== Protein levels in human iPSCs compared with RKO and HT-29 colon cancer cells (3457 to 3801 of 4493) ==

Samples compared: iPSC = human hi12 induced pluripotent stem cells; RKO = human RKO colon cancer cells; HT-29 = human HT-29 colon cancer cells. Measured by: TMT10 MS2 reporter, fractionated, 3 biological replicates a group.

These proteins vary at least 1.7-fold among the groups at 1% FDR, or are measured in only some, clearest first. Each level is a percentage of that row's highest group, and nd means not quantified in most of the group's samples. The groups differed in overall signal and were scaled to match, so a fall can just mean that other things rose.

gene,iPSC,RKO,HT-29
SEC61A1,88,100,44
BMS1,85,100,55
SHCBP1,49,100,49
TACC3,100,53,71
MTMR10,48,53,100
VPS41,100,44,75
DCAF11,81,47,100
AP2S1,65,100,38
INCENP,100,53,81
DNAJC16,100,85,50
PSMG2,50,100,49
DYNC1LI1,100,96,52
PHRF1,89,52,100
PNPT1,56,100,82
AAAS,100,49,79
PARD6G,100,47,31
TPI1,53,83,100
AAK1,100,49,70
ZNF672,41,100,37
HCCS,81,100,51
AXIN1,38,100,40
MUL1,93,51,100
VPS13B,44,35,100
CES2,50,35,100
SMARCE1,96,100,57
PALB2,100,41,76
CCNL2,72,100,39
RAB35,59,100,50
CYLD,50,100,38
RPL11,90,54,100
RHEB,56,92,100
GNAI2,76,100,50
TRIM27,73,100,42
AKAP1,54,100,73
MKLN1,69,100,55
ETS1,48,100,33
PRIM1,100,91,52
COX7A2,50,72,100
MBTD1,100,55,52
WDR55,50,62,100
XRN1,56,100,68
SECISBP2,100,47,78
PTGFRN,50,85,100
LRRC1,53,52,100
PRPF18,49,95,100
EHMT2,100,71,48
TAOK2,63,53,100
ABCD3,53,93,100
RCC1,50,100,83
DHRS4,100,55,81
PDIA3,62,55,100
ABHD6,46,100,64
PTGES3,51,100,71
ENOSF1,42,100,71
CHD1,69,100,56
SHMT1,53,77,100
RRBP1,99,57,100
PTPN23,100,57,87
MRPL53,65,55,100
WASH2P/WASH3P/WASH6P/…,69,54,100
GATD3,100,50,67
SLC35E1,64,100,25
SCRIB,56,100,81
CPSF7,58,56,100
VASP,61,57,100
OCRL,54,97,100
SVIL,86,53,100
NFS1,53,60,100
NEK7,47,100,81
LSM7,86,47,100
SYNJ2,74,54,100
COPS7A,50,100,56
PTOV1,100,42,91
EIF3G,58,100,54
SC5D,100,52,45
HACL1,100,78,49
PLCG2,53,100,46
TYMP,35,100,67
SRSF9,78,100,56
AIFM1,54,74,100
MTG1,100,50,82
UBXN2A,100,51,44
MRPL11,77,54,100
EIF2AK2,54,100,70
PPP1R7,52,100,74
RBM41,100,59,43
ARFIP1,72,42,100
ACAA2,98,57,100
IFT70A,100,39,61
ZNF598,63,100,53
TUBGCP5,62,100,45
GTF2B,60,100,54
ARL5B/ARL5A,100,87,36
DUS2,69,100,54
NECTIN1,74,44,100
RECQL5,100,49,70
ZFYVE21,100,55,50
THUMPD2,49,100,62
YARS2,61,100,57
RTEL1,71,48,100
POLD1,98,58,100
CACTIN,76,55,100
MICALL1,60,100,53
POLA1,94,100,55
SMC6,94,55,100
PNKP,85,57,100
NR2C2AP,36,100,55
IFT56,71,100,42
FBXO44,100,98,42
WDR73,43,100,65
KMT2B,100,74,42
BRD9,100,51,94
RALGPS2,100,36,93
KIF21A,56,81,100
SPATA13,89,43,100
IFT88,70,45,100
TSEN2,74,100,48
CFL2,57,100,50
RBM33,92,52,100
UBE2C,84,52,100
RAB15,100,67,40
TAF8,62,41,100
NFKBIA,33,100,26
PFKFB3,50,100,68
PTGES2,57,100,77
MSI2,52,72,100
DDX27,80,57,100
RAB1A,57,65,100
TRAF3IP2,80,100,41
TBC1D2B,52,100,99
ISG20L2,72,52,100
EIF2B5,99,55,100
PEAK1,72,48,100
IMPDH2,100,57,75
ARMC1,66,100,51
PALS2,100,86,55
FPGT/TNNI3K,100,34,45
GNG12,51,100,74
ANKZF1,100,53,54
MCTS1/MCTS2,53,50,100
MOV10,54,100,55
LPCAT1,100,55,56
NRP2,100,27,54
HPDL,53,100,68
SRP68,65,100,56
ACSS3,100,67,38
OGDH,73,56,100
DNAJA1,59,100,56
TJP1,92,57,100
TBK1,57,100,90
KIAA0930,100,100,40
ADSL,100,72,54
CFL1,48,58,100
LRRC8E,49,95,100
GMPR,49,100,38
LPP,100,50,60
PHIP,83,100,57
ACAD8,100,50,68
CTSL,42,100,62
LACTB,100,51,56
ACOX1,50,100,90
AMOT,46,86,100
JADE2,100,48,64
CSTF2,57,57,100
MSL1,74,42,100
RASA1,55,100,94
ZBTB11,49,100,75
PIAS4,100,79,41
UTP20,95,100,56
FAR1,94,100,51
GNAS,53,100,100
RABEP2,58,93,100
CLASP2,95,100,55
LETMD1,42,100,55
VAMP3,59,51,100
NMRAL1,100,53,67
PTPN11,56,89,100
TIMM21,62,100,47
PDP2,100,67,44
NOP58,79,100,54
VPS13C,55,90,100
RPL9,65,100,51
KAT14,100,51,52
PSMD3,89,100,55
ERCC4,60,100,38
TRPC4AP,80,100,48
PARP14,57,91,100
MELK,100,65,45
MRPL27,67,47,100
OSBPL5,50,77,100
ATR,48,100,54
SGTA,58,100,65
EIF4E3,98,100,35
ADA,100,48,50
CAVIN3,100,38,27
POMGNT1,54,100,36
ARIH1,65,100,54
NUP54,67,100,55
TRO,100,48,34
RNF31,100,56,69
SMG6,100,72,56
BACH1,100,55,53
CHCHD6,38,100,68
CHMP1B,96,51,100
SP110,50,100,54
DDX47,59,100,54
XRCC5,100,93,55
FAHD1,56,94,100
C6orf89,38,78,100
MRPS34,100,51,77
SOS1,56,100,61
ATP13A1,94,100,58
RPGRIP1L,61,100,41
MTPN,52,100,97
STEAP3,51,100,47
ARFGEF3,89,100,50
DIMT1,57,100,57
NSMAF,38,100,75
TIMM8A,47,100,42
ZNF587B/ZNF552/ZNF814,90,46,100
ABHD3,43,80,100
SNX3,57,96,100
FGFR4,99,41,100
LIAT1,61,100,38
COASY,54,57,100
BCAS2,70,55,100
KGD4,50,45,100
DOCK9,51,54,100
RAP2C,52,100,64
MID1IP1,100,47,45
MANBA,100,48,90
NDUFAF1,53,100,80
METAP2,71,100,55
TRAFD1,100,59,56
MGMT,38,100,74
NDUFS3,63,100,54
THAP4,41,100,86
SAR1B,48,100,100
RNF14,82,100,49
EIF4A3,95,100,53
BRIP1,97,100,55
THOC3,52,100,61
TTF2,59,100,56
SLC15A4,37,61,100
PCTP,53,100,71
CDS2,100,94,35
STRIP1,100,52,58
ARFGAP1,69,57,100
IQSEC1,98,100,56
AASDHPPT,53,100,68
NEK1,100,76,51
UBTD2,100,39,49
APBB1,63,100,35
APIP,56,79,100
UQCRC1,61,55,100
DAGLB,79,50,100
BLVRB,54,100,99
DYNLL1,56,100,42
RHBDF2,100,47,76
GTF2H2C/GTF2H2,100,51,65
GSE1,100,52,69
HNRNPA0,100,55,64
HAUS1,100,83,51
STAT1,64,57,100
RPL13A,100,57,58
NGLY1,100,94,55
GSTCD,100,52,81
NEIL2,63,100,49
GTPBP10,54,64,100
ARL13B,46,64,100
C11orf68,45,100,69
CLINT1,56,72,100
ATRIP,73,42,100
ABHD17B,100,59,51
BCL9,75,33,100
GATC,49,100,49
NCOA4,58,43,100
MCCC1,51,59,100
COL4A2,100,51,62
TCEAL2,100,35,61
SEPTIN10,88,56,100
RNASEH2B,54,100,63
SFPQ,91,56,100
PFDN1,50,52,100
NUDT5,50,100,79
TMEM205,96,37,100
ING5,100,53,59
RPUSD2,75,100,50
SRA1,48,61,100
ADH5,100,74,55
USP1,73,100,55
DUSP3,47,100,53
USP19,100,54,56
SNU13,80,53,100
MDH1,100,55,60
SNX9,85,100,54
USP32,100,74,49
COX19,49,56,100
LUC7L2,58,70,100
PTPRG,100,38,46
SAE1,64,57,100
COQ5,100,46,99
HSD17B12,54,100,63
CCDC152,100,47,48
RRAS,45,60,100
GPAT4,100,94,34
TXNDC9,100,91,50
TPRN,48,57,100
PSMB3,81,100,55
EPHA4,100,68,35
RAB18,84,56,100
LYPLA2,89,56,100
PPM1H,100,49,68
NDUFA6,61,100,49
BNIP1,55,100,67
RAD51,72,51,100
MICOS10,44,100,65
RIOK2,100,87,53
SYNM,72,25,100
CENPU,65,46,100
A0A1W2PRB8,44,46,100
METTL16,100,57,67
DENND4C,57,92,100
ZC3H3,62,100,53
MRPS22,69,100,55
EIF4E,71,100,52
MAPK1,56,100,63
TRIM47,48,100,93
HEXA,52,80,100
AQR,56,100,51
TRMT1,100,95,58
RPL22,100,53,86
H1-4,48,90,100
RPS17,79,55,100
RAP1GDS1,49,100,65
MRPS6,76,100,51
DDRGK1,63,100,55
SRXN1,48,76,100
VPS28,53,100,77
PTP4A2,53,53,100
GNA11,56,100,72
CHML,99,100,48
DDT/DDTL,51,56,100
NUS1,100,51,72
CD109,42,100,41